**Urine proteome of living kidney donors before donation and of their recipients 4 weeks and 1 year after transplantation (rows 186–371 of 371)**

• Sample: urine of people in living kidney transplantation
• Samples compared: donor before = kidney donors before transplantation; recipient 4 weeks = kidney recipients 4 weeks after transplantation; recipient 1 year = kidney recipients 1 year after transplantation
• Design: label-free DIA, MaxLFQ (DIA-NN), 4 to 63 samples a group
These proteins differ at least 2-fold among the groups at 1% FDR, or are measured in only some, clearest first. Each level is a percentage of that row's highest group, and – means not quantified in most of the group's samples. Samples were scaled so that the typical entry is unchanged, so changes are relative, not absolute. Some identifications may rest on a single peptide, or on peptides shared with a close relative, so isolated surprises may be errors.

DDR1 (Epithelial discoidin domain-containing receptor 1) [Q08345]: donor before = 100, recipient 4 weeks = 35, recipient 1 year = 65; EFNB1 (Ephrin-B1) [P98172]: donor before = 29, recipient 4 weeks = 83, recipient 1 year = 100; CD300LF (CMRF35-like molecule 1) [Q8TDQ1]: donor before = 34, recipient 4 weeks = 63, recipient 1 year = 100; SHMT1 (Serine hydroxymethyltransferase, cytosolic) [P34896]: donor before = 100, recipient 4 weeks = 31, recipient 1 year = 41; LGMN (Legumain) [Q99538]: donor before = 28, recipient 4 weeks = 87, recipient 1 year = 100; VPS4A (Vacuolar protein sorting-associated protein 4A) [Q9UN37]: donor before = 100, recipient 4 weeks = 46, recipient 1 year = 49; SEMA5A (Semaphorin-5A) [Q13591]: donor before = 100, recipient 4 weeks = 47, recipient 1 year = 80; EPHA4 (Ephrin type-A receptor 4) [P54764]: donor before = 24, recipient 4 weeks = 56, recipient 1 year = 100; LY6D (Lymphocyte antigen 6D) [Q14210]: donor before = 20, recipient 4 weeks = 42, recipient 1 year = 100; TMEM106B (Transmembrane protein 106B) [Q9NUM4]: donor before = 42, recipient 4 weeks = 99, recipient 1 year = 100; PROS1 (Vitamin K-dependent protein S) [P07225]: donor before = 37, recipient 4 weeks = 100, recipient 1 year = 53; GNS (N-acetylglucosamine-6-sulfatase) [P15586]: donor before = 36, recipient 4 weeks = 74, recipient 1 year = 100; PGLS (6-phosphogluconolactonase) [O95336]: donor before = 68, recipient 4 weeks = 24, recipient 1 year = 100; PDCD1LG2 (Programmed cell death 1 ligand 2) [Q9BQ51]: donor before = 100, recipient 4 weeks = 30, recipient 1 year = 62; FRK (Tyrosine-protein kinase FRK) [P42685]: donor before = 100, recipient 4 weeks = 51, recipient 1 year = 37.
CILP2 (Cartilage intermediate layer protein 2) [Q8IUL8]: donor before = 65, recipient 4 weeks = 32, recipient 1 year = 100; CDH13 (Cadherin-13) [P55290]: donor before = 24, recipient 4 weeks = 56, recipient 1 year = 100; IGSF8 (Immunoglobulin superfamily member 8) [Q969P0]: donor before = 36, recipient 4 weeks = 91, recipient 1 year = 100; COL12A1 (Collagen alpha-1(XII) chain) [Q99715]: donor before = 38, recipient 4 weeks = 91, recipient 1 year = 100; PCOLCE (Procollagen C-endopeptidase enhancer 1) [Q15113]: donor before = 32, recipient 4 weeks = 100, recipient 1 year = 70; C2 (Complement C2) [P06681]: donor before = 33, recipient 4 weeks = 100, recipient 1 year = 31; CST3 (Cystatin-C) [P01034]: donor before = 31, recipient 4 weeks = 100, recipient 1 year = 59; LGALS3BP (Galectin-3-binding protein) [Q08380]: donor before = 100, recipient 4 weeks = 52, recipient 1 year = 48; COL6A1 (Collagen alpha-1(VI) chain) [P12109]: donor before = 100, recipient 4 weeks = 45, recipient 1 year = 51; ABHD14B (Putative protein-lysine deacylase ABHD14B) [Q96IU4]: donor before = 26, recipient 4 weeks = 62, recipient 1 year = 100; ALCAM (CD166 antigen) [Q13740]: donor before = 29, recipient 4 weeks = 73, recipient 1 year = 100; GPRC5A (Retinoic acid-induced protein 3) [Q8NFJ5]: donor before = 100, recipient 4 weeks = 43, recipient 1 year = 45; GNA11 (Guanine nucleotide-binding protein subunit alpha-11) [P29992]: donor before = 100, recipient 4 weeks = 55, recipient 1 year = 38; ALB (Albumin) [P02768]: donor before = 38, recipient 4 weeks = 100, recipient 1 year = 43; ABCB1 (ATP-dependent translocase ABCB1) [P08183]: donor before = 100, recipient 4 weeks = 51, recipient 1 year = 40.
FBLN1 (Fibulin-1) [P23142]: donor before = 37, recipient 4 weeks = 100, recipient 1 year = 50; ARRDC1 (Arrestin domain-containing protein 1) [Q8N5I2]: donor before = 100, recipient 4 weeks = 53, recipient 1 year = 38; RECK (Reversion-inducing cysteine-rich protein with Kazal motifs) [O95980]: donor before = 100, recipient 4 weeks = –, recipient 1 year = 28; GNAS (Guanine nucleotide-binding protein G(s) subunit alpha isoforms short) [P63092]: donor before = 100, recipient 4 weeks = 52, recipient 1 year = 43; RRAS2 (Ras-related protein R-Ras2) [P62070]: donor before = 100, recipient 4 weeks = 49, recipient 1 year = 41; QPCT (Glutaminyl-peptide cyclotransferase) [Q16769]: donor before = 100, recipient 4 weeks = 41, recipient 1 year = 81; NID1 (Nidogen-1) [P14543]: donor before = 100, recipient 4 weeks = 50, recipient 1 year = 83; DSG2 (Desmoglein-2) [Q14126]: donor before = 36, recipient 4 weeks = 79, recipient 1 year = 100; GGT1 (Glutathione hydrolase 1 proenzyme) [P19440]: donor before = 100, recipient 4 weeks = 49, recipient 1 year = 55; IGLV8-61 (Immunoglobulin lambda variable 8-61) [A0A075B6I0]: donor before = 33, recipient 4 weeks = 91, recipient 1 year = 100; SERPINA4 (Kallistatin) [P29622]: donor before = 100, recipient 4 weeks = 61, recipient 1 year = 29; SOD1 (Superoxide dismutase [Cu-Zn]) [P00441]: donor before = –, recipient 4 weeks = 100, recipient 1 year = 23; PRG4 (Proteoglycan 4) [Q92954]: donor before = 33, recipient 4 weeks = 99, recipient 1 year = 100; KRT8 (Keratin, type II cytoskeletal 8) [P05787]: donor before = 21, recipient 4 weeks = 100, recipient 1 year = –; NCAM2 (Neural cell adhesion molecule 2) [O15394]: donor before = 32, recipient 4 weeks = 57, recipient 1 year = 100.
IGLON5 (IgLON family member 5) [A6NGN9]: donor before = 100, recipient 4 weeks = –, recipient 1 year = 43; PCDHGC3 (Protocadherin gamma-C3) [Q9UN70]: donor before = 100, recipient 4 weeks = 36, recipient 1 year = 38; TWSG1 (Twisted gastrulation protein homolog 1) [Q9GZX9]: donor before = 34, recipient 4 weeks = 83, recipient 1 year = 100; ATP1A1 (Sodium/potassium-transporting ATPase subunit alpha-1) [P05023]: donor before = 100, recipient 4 weeks = 51, recipient 1 year = 35; AMY2A (Pancreatic alpha-amylase) [P04746]: donor before = 100, recipient 4 weeks = 38, recipient 1 year = 89; MMRN2 (Multimerin-2) [Q9H8L6]: donor before = 100, recipient 4 weeks = 43, recipient 1 year = 100; TFPI (Tissue factor pathway inhibitor) [P10646]: donor before = 32, recipient 4 weeks = 100, recipient 1 year = 90; SUSD2 (Sushi domain-containing protein 2) [Q9UGT4]: donor before = 100, recipient 4 weeks = 43, recipient 1 year = 57; THY1 (Thy-1 membrane glycoprotein) [P04216]: donor before = 31, recipient 4 weeks = 56, recipient 1 year = 100; DDC (Aromatic-L-amino-acid decarboxylase) [P20711]: donor before = 100, recipient 4 weeks = 41, recipient 1 year = 31; IGLV3-21 (Immunoglobulin lambda variable 3-21) [P80748]: donor before = 30, recipient 4 weeks = 100, recipient 1 year = 72; F11 (Coagulation factor XI) [P03951]: donor before = 41, recipient 4 weeks = 100, recipient 1 year = 38; KRT18 (Keratin, type I cytoskeletal 18) [P05783]: donor before = –, recipient 4 weeks = 100, recipient 1 year = 25; ITM2B (Integral membrane protein 2B) [Q9Y287]: donor before = 100, recipient 4 weeks = 47, recipient 1 year = 49; IL2RB (Interleukin-2 receptor subunit beta) [P14784]: donor before = 98, recipient 4 weeks = 39, recipient 1 year = 100.
FTH1 (Ferritin heavy chain) [P02794]: donor before = 100, recipient 4 weeks = 54, recipient 1 year = 22; ACP3 (Prostatic acid phosphatase) [P15309]: donor before = 97, recipient 4 weeks = 23, recipient 1 year = 100; EPS8L2 (Epidermal growth factor receptor kinase substrate 8-like protein 2) [Q9H6S3]: donor before = 100, recipient 4 weeks = 51, recipient 1 year = 28; CD160 (CD160 antigen) [O95971]: donor before = 100, recipient 4 weeks = 39, recipient 1 year = 81; IGKC (Immunoglobulin kappa constant) [P01834]: donor before = 44, recipient 4 weeks = 100, recipient 1 year = 92; TK2 (Thymidine kinase 2, mitochondrial) [O00142]: donor before = 37, recipient 4 weeks = 78, recipient 1 year = 100; SLC34A2 (Sodium-dependent phosphate transport protein 2B) [O95436]: donor before = –, recipient 4 weeks = 100, recipient 1 year = 21; CYSTM1 (Cysteine-rich and transmembrane domain-containing protein 1) [Q9H1C7]: donor before = 100, recipient 4 weeks = –, recipient 1 year = 36; GPX3 (Glutathione peroxidase 3) [P22352]: donor before = 49, recipient 4 weeks = 94, recipient 1 year = 100; PLSCR1 (Phospholipid scramblase 1) [O15162]: donor before = 100, recipient 4 weeks = 49, recipient 1 year = 47; RAP1A (Ras-related protein Rap-1A) [P62834]: donor before = 100, recipient 4 weeks = 47, recipient 1 year = 48; LTBP2 (Latent-transforming growth factor beta-binding protein 2) [Q14767]: donor before = 100, recipient 4 weeks = 40, recipient 1 year = 63; GLG1 (Golgi apparatus protein 1) [Q92896]: donor before = 100, recipient 4 weeks = 49, recipient 1 year = 58; GNAI3 (Guanine nucleotide-binding protein G(i) subunit alpha-3) [P08754]: donor before = 100, recipient 4 weeks = 63, recipient 1 year = 38; FAM151A (Protein FAM151A) [Q8WW52]: donor before = 78, recipient 4 weeks = 41, recipient 1 year = 100.
ICAM1 (Intercellular adhesion molecule 1) [P05362]: donor before = 100, recipient 4 weeks = 38, recipient 1 year = 29; NECTIN1 (Nectin-1) [Q15223]: donor before = 46, recipient 4 weeks = 100, recipient 1 year = 46; CDH5 (Cadherin-5) [P33151]: donor before = 35, recipient 4 weeks = 100, recipient 1 year = 94; IGHV3-13 (Immunoglobulin heavy variable 3-13) [P01766]: donor before = 39, recipient 4 weeks = 100, recipient 1 year = 60; CPA1 (Carboxypeptidase A1) [P15085]: donor before = –, recipient 4 weeks = 28, recipient 1 year = 100; PDGFRB (Platelet-derived growth factor receptor beta) [P09619]: donor before = 100, recipient 4 weeks = 44, recipient 1 year = 63; GOT2 (Aspartate aminotransferase, mitochondrial) [P00505]: donor before = 37, recipient 4 weeks = 100, recipient 1 year = 73; CSTB (Cystatin-B) [P04080]: donor before = 33, recipient 4 weeks = 100, recipient 1 year = 70; FBLN7 (Fibulin-7) [Q53RD9]: donor before = 33, recipient 4 weeks = 100, recipient 1 year = 71; ASS1 (Argininosuccinate synthase) [P00966]: donor before = 100, recipient 4 weeks = 40, recipient 1 year = 48; IGF2R (Cation-independent mannose-6-phosphate receptor) [P11717]: donor before = 100, recipient 4 weeks = 45, recipient 1 year = 62; TFF2 (Trefoil factor 2) [Q03403]: donor before = 100, recipient 4 weeks = 28, recipient 1 year = 59; HTRA1 (Serine protease HTRA1) [Q92743]: donor before = 100, recipient 4 weeks = 37, recipient 1 year = 59; CD81 (CD81 antigen) [P60033]: donor before = 100, recipient 4 weeks = 41, recipient 1 year = 35; DEFB1 (Beta-defensin 1) [P60022]: donor before = 100, recipient 4 weeks = 48, recipient 1 year = 52.
CHMP5 (Charged multivesicular body protein 5) [Q9NZZ3]: donor before = 100, recipient 4 weeks = 38, recipient 1 year = 35; TMED7 (Transmembrane emp24 domain-containing protein 7) [Q9Y3B3]: donor before = 35, recipient 4 weeks = 69, recipient 1 year = 100; KREMEN1 (Kremen protein 1) [Q96MU8]: donor before = 100, recipient 4 weeks = 49, recipient 1 year = 73; COL15A1 (Collagen alpha-1(XV) chain) [P39059]: donor before = 100, recipient 4 weeks = 37, recipient 1 year = 95; GNB2 (Guanine nucleotide-binding protein G(I)/G(S)/G(T) subunit beta-2) [P62879]: donor before = 100, recipient 4 weeks = 48, recipient 1 year = 44; ADAMTSL2 (ADAMTS-like protein 2) [Q86TH1]: donor before = 100, recipient 4 weeks = 34, recipient 1 year = 47; TPP1 (Tripeptidyl-peptidase 1) [O14773]: donor before = 34, recipient 4 weeks = 48, recipient 1 year = 100; IGHM (Immunoglobulin heavy constant mu) [P01871]: donor before = 40, recipient 4 weeks = 100, recipient 1 year = 81; CAPN7 (Calpain-7) [Q9Y6W3]: donor before = 100, recipient 4 weeks = 48, recipient 1 year = 53; VTN (Vitronectin) [P04004]: donor before = 50, recipient 4 weeks = 100, recipient 1 year = 36; CTSB (Cathepsin B) [P07858]: donor before = 44, recipient 4 weeks = 100, recipient 1 year = 88; RNASE2 (Non-secretory ribonuclease) [P10153]: donor before = 100, recipient 4 weeks = 40, recipient 1 year = 74; ITIH5 (Inter-alpha-trypsin inhibitor heavy chain H5) [Q86UX2]: donor before = 50, recipient 4 weeks = 100, recipient 1 year = 30; NCSTN (Nicastrin) [Q92542]: donor before = 100, recipient 4 weeks = 39, recipient 1 year = 45; MAL2 (Protein MAL2) [Q969L2]: donor before = 100, recipient 4 weeks = 42, recipient 1 year = 36.
BHMT (Betaine--homocysteine S-methyltransferase 1) [Q93088]: donor before = 100, recipient 4 weeks = 38, recipient 1 year = 76; EEF1G (Elongation factor 1-gamma) [P26641]: donor before = 43, recipient 4 weeks = 100, recipient 1 year = 78; APOE (Apolipoprotein E) [P02649]: donor before = 100, recipient 4 weeks = 94, recipient 1 year = 30; CD58 (Lymphocyte function-associated antigen 3) [P19256]: donor before = 100, recipient 4 weeks = 45, recipient 1 year = 79; CRB2 (Protein crumbs homolog 2) [Q5IJ48]: donor before = 100, recipient 4 weeks = 41, recipient 1 year = 50; IGKV3D-11/IGKV3-11 (Immunoglobulin kappa variable 3D-11) [A0A0A0MRZ8]: donor before = 33, recipient 4 weeks = 69, recipient 1 year = 100; F13B (Coagulation factor XIII B chain) [P05160]: donor before = –, recipient 4 weeks = 100, recipient 1 year = 40; AHCYL1/AHCYL2 (S-adenosylhomocysteine hydrolase-like protein 1) [O43865]: donor before = 100, recipient 4 weeks = 53, recipient 1 year = 45; TXNL1 (Thioredoxin-like protein 1) [O43396]: donor before = 42, recipient 4 weeks = 100, recipient 1 year = 67; ANXA11 (Annexin A11) [P50995]: donor before = 100, recipient 4 weeks = 55, recipient 1 year = 42; CACNA2D1 (Voltage-dependent calcium channel subunit alpha-2/delta-1) [P54289]: donor before = 100, recipient 4 weeks = 41, recipient 1 year = 52; TNC (Tenascin) [P24821]: donor before = 49, recipient 4 weeks = 100, recipient 1 year = 86; PPIC (Peptidyl-prolyl cis-trans isomerase C) [P45877]: donor before = 100, recipient 4 weeks = 38, recipient 1 year = 34; FAM3C (Protein FAM3C) [Q92520]: donor before = 35, recipient 4 weeks = 88, recipient 1 year = 100; SERPINA1 (Alpha-1-antitrypsin) [P01009]: donor before = 41, recipient 4 weeks = 100, recipient 1 year = 59.
ITIH3 (Inter-alpha-trypsin inhibitor heavy chain H3) [Q06033]: donor before = –, recipient 4 weeks = 100, recipient 1 year = 38; ACTR2 (Actin-related protein 2) [P61160]: donor before = 37, recipient 4 weeks = 73, recipient 1 year = 100; AKR1B1 (Aldo-keto reductase family 1 member B1) [P15121]: donor before = 100, recipient 4 weeks = 36, recipient 1 year = 56; KLK1 (Kallikrein-1) [P06870]: donor before = 100, recipient 4 weeks = 36, recipient 1 year = 91; EPDR1 (Mammalian ependymin-related protein 1) [Q9UM22]: donor before = 46, recipient 4 weeks = 100, recipient 1 year = 72; JAML (Junctional adhesion molecule-like) [Q86YT9]: donor before = 38, recipient 4 weeks = 74, recipient 1 year = 100; PLAU (Urokinase-type plasminogen activator) [P00749]: donor before = 100, recipient 4 weeks = 39, recipient 1 year = 40; SLC12A1 (Solute carrier family 12 member 1) [Q13621]: donor before = 100, recipient 4 weeks = 65, recipient 1 year = 50; IFNAR2 (Interferon alpha/beta receptor 2) [P48551]: donor before = 32, recipient 4 weeks = 57, recipient 1 year = 100; COL3A1 (Collagen alpha-1(III) chain) [P02461]: donor before = 43, recipient 4 weeks = 100, recipient 1 year = 80; ESAM (Endothelial cell-selective adhesion molecule) [Q96AP7]: donor before = 32, recipient 4 weeks = 84, recipient 1 year = 100; ART3 (Ecto-ADP-ribosyltransferase 3) [Q13508]: donor before = 36, recipient 4 weeks = 95, recipient 1 year = 100; CNTFR (Ciliary neurotrophic factor receptor subunit alpha) [P26992]: donor before = 80, recipient 4 weeks = 43, recipient 1 year = 100; RRAS (Ras-related protein R-Ras) [P10301]: donor before = –, recipient 4 weeks = 100, recipient 1 year = 33; DNASE1 (Deoxyribonuclease-1) [P24855]: donor before = 100, recipient 4 weeks = 45, recipient 1 year = 95.
EPHB6 (Ephrin type-B receptor 6) [O15197]: donor before = 58, recipient 4 weeks = 37, recipient 1 year = 100; CHMP4B (Charged multivesicular body protein 4b) [Q9H444]: donor before = 100, recipient 4 weeks = 47, recipient 1 year = 44; PGLYRP1 (Peptidoglycan recognition protein 1) [O75594]: donor before = 32, recipient 4 weeks = 60, recipient 1 year = 100; VNN1 (Pantetheinase) [O95497]: donor before = 100, recipient 4 weeks = 44, recipient 1 year = 51; CUBN (Cubilin) [O60494]: donor before = 100, recipient 4 weeks = 49, recipient 1 year = 71; CD47 (Leukocyte surface antigen CD47) [Q08722]: donor before = 100, recipient 4 weeks = 49, recipient 1 year = 55; FCGR3A (Low affinity immunoglobulin gamma Fc region receptor III-A) [P08637]: donor before = 100, recipient 4 weeks = 49, recipient 1 year = 59; ADGRL1 (Adhesion G protein-coupled receptor L1) [O94910]: donor before = 100, recipient 4 weeks = 41, recipient 1 year = 62; MEGF9 (Multiple epidermal growth factor-like domains protein 9) [Q9H1U4]: donor before = 100, recipient 4 weeks = –, recipient 1 year = 32; NCR3LG1 (Natural cytotoxicity triggering receptor 3 ligand 1) [Q68D85]: donor before = 100, recipient 4 weeks = –, recipient 1 year = 33; PAPPA2 (Pappalysin-2) [Q9BXP8]: donor before = 36, recipient 4 weeks = 44, recipient 1 year = 100; CD5L (CD5 antigen-like) [O43866]: donor before = –, recipient 4 weeks = 100, recipient 1 year = 38; DLL1 (Delta-like protein 1) [O00548]: donor before = –, recipient 4 weeks = 100, recipient 1 year = 45; CAPZA1 (F-actin-capping protein subunit alpha-1) [P52907]: donor before = 40, recipient 4 weeks = 100, recipient 1 year = 57; CPNE3 (Copine-3) [O75131]: donor before = 100, recipient 4 weeks = 63, recipient 1 year = 47.
CAPG (Macrophage-capping protein) [P40121]: donor before = 43, recipient 4 weeks = 100, recipient 1 year = 57; BCHE (Cholinesterase) [P06276]: donor before = 60, recipient 4 weeks = 100, recipient 1 year = 36; RALA (Ras-related protein Ral-A) [P11233]: donor before = 100, recipient 4 weeks = 57, recipient 1 year = 49; SMPDL3A (Cyclic GMP-AMP phosphodiesterase SMPDL3A) [Q92484]: donor before = 48, recipient 4 weeks = 99, recipient 1 year = 100; CHMP2B (Charged multivesicular body protein 2b) [Q9UQN3]: donor before = 100, recipient 4 weeks = –, recipient 1 year = 45; DNER (Delta and Notch-like epidermal growth factor-related receptor) [Q8NFT8]: donor before = 100, recipient 4 weeks = –, recipient 1 year = 36; PITHD1 (PITH domain-containing protein 1) [Q9GZP4]: donor before = –, recipient 4 weeks = 100, recipient 1 year = 47; ANXA6 (Annexin A6) [P08133]: donor before = 100, recipient 4 weeks = 60, recipient 1 year = 43; ITIH2 (Inter-alpha-trypsin inhibitor heavy chain H2) [P19823]: donor before = 39, recipient 4 weeks = 100, recipient 1 year = 39; TPI1 (Triosephosphate isomerase) [P60174]: donor before = 100, recipient 4 weeks = 70, recipient 1 year = 44; NECTIN2 (Nectin-2) [Q92692]: donor before = 41, recipient 4 weeks = 79, recipient 1 year = 100; DPP3 (Dipeptidyl peptidase 3) [Q9NY33]: donor before = 49, recipient 4 weeks = 100, recipient 1 year = 58; IGKV4-1 (Immunoglobulin kappa variable 4-1) [P06312]: donor before = 39, recipient 4 weeks = 69, recipient 1 year = 100; IGHV1-69D/IGHV1-3/IGHV1-69/… (Immunoglobulin heavy variable 1-69D) [A0A0B4J2H0]: donor before = 41, recipient 4 weeks = 100, recipient 1 year = –; ARSF (Arylsulfatase F) [P54793]: donor before = 100, recipient 4 weeks = 43, recipient 1 year = 81.
IGHV1-2 (Immunoglobulin heavy variable 1-2) [P23083]: donor before = 49, recipient 4 weeks = 100, recipient 1 year = 89; CP (Ceruloplasmin) [P00450]: donor before = 48, recipient 4 weeks = 100, recipient 1 year = 86; ECM1 (Extracellular matrix protein 1) [Q16610]: donor before = 48, recipient 4 weeks = 100, recipient 1 year = 60; PEBP1 (Phosphatidylethanolamine-binding protein 1) [P30086]: donor before = 49, recipient 4 weeks = –, recipient 1 year = 100; GLDN (Gliomedin) [Q6ZMI3]: donor before = –, recipient 4 weeks = 100, recipient 1 year = 48; BDH2 (Dehydrogenase/reductase SDR family member 6) [Q9BUT1]: donor before = 100, recipient 4 weeks = 65, recipient 1 year = 44; LEAP2 (Liver-expressed antimicrobial peptide 2) [Q969E1]: donor before = 44, recipient 4 weeks = 99, recipient 1 year = 100; STOM (Stomatin) [P27105]: donor before = 100, recipient 4 weeks = 74, recipient 1 year = 48; EPHB4 (Ephrin type-B receptor 4) [P54760]: donor before = 47, recipient 4 weeks = 58, recipient 1 year = 100; GPNMB (Transmembrane glycoprotein NMB) [Q14956]: donor before = 100, recipient 4 weeks = 84, recipient 1 year = 43; SIGLEC14 (Sialic acid-binding Ig-like lectin 14) [Q08ET2]: donor before = –, recipient 4 weeks = 47, recipient 1 year = 100; SEMA4B (Semaphorin-4B) [Q9NPR2]: donor before = 100, recipient 4 weeks = 45, recipient 1 year = 46; BST1 (ADP-ribosyl cyclase/cyclic ADP-ribose hydrolase 2) [Q10588]: donor before = 69, recipient 4 weeks = 48, recipient 1 year = 100; HSPA5 (Endoplasmic reticulum chaperone BiP) [P11021]: donor before = 100, recipient 4 weeks = 73, recipient 1 year = 50; AMY2B (Alpha-amylase 2B) [P19961]: donor before = 76, recipient 4 weeks = 47, recipient 1 year = 100.
ADH5 (Alcohol dehydrogenase class-3) [P11766]: donor before = 100, recipient 4 weeks = 78, recipient 1 year = 48; UTS2 (Urotensin-2) [O95399]: donor before = 100, recipient 4 weeks = 70, recipient 1 year = 48; GPC1 (Glypican-1) [P35052]: donor before = 100, recipient 4 weeks = 46, recipient 1 year = 69; SCPEP1 (Retinoid-inducible serine carboxypeptidase) [Q9HB40]: donor before = 100, recipient 4 weeks = 47, recipient 1 year = 87; TACC2 (Transforming acidic coiled-coil-containing protein 2) [O95359]: donor before = 100, recipient 4 weeks = –, recipient 1 year = –; ERN1 (Serine/threonine-protein kinase/endoribonuclease IRE1) [O75460]: donor before = –, recipient 4 weeks = 100, recipient 1 year = –.